## Protein levels in mouse MLL-AF9 leukaemia cells after Wnk1 deletion or pharmacological WNK1 inhibition

Mouse MLL-AF9 leukaemia cells carrying one floxed and one null Wnk1 allele and a tamoxifen-inducible Cre were treated either with 4-hydroxytamoxifen for 48 h to delete Wnk1 or with ethanol vehicle. In a separate arm, the same cells got the small-molecule WNK1 kinase inhibitor Compound 12 for 3 h or DMSO vehicle. WNK1 is an atypical kinase that activates the kinases OXSR1 and STK39, which phosphorylate ion and amino acid transporters. The study links this pathway to amino acid uptake and mTORC1 signalling in leukaemia cells.

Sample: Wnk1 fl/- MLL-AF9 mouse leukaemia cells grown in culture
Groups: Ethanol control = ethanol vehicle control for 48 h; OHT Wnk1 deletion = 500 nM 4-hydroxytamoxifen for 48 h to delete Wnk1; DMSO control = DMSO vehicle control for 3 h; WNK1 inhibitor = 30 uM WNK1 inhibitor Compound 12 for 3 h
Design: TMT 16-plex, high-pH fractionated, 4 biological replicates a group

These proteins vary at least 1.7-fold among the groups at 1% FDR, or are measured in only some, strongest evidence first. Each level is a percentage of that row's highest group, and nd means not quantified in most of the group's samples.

Symbol	Accession	Description	Ethanol control	OHT Wnk1 deletion	DMSO control	WNK1 inhibitor
Thbs1	P35441	Thrombospondin-1	80	27	100	87
Tgm2	P21981	Protein-glutamine gamma-glutamyltransferase 2	79	35	96	100
Wnk1	P83741	Serine/threonine-protein kinase WNK1	100	47	98	98
Rplp1	P47955	Large ribosomal subunit protein P1	61	86	57	100
Scd2	P13011	Stearoyl-CoA desaturase 2	100	55	89	88
Bnip3	O55003	BCL2/adenovirus E1B 19 kDa protein-interacting protein 3	86	52	100	99

WNK1 itself falls to about half after tamoxifen-induced deletion but stays near its control level after the short inhibitor treatment, which blocks kinase activity without removing the protein. Thrombospondin-1, transglutaminase 2, stearoyl-CoA desaturase 2 and BNIP3 are also lower after deletion only. Ribosomal stalk protein P1 rises with both deletion and inhibition. The deletion and inhibitor arms differ in duration, so each should be read against its own vehicle control.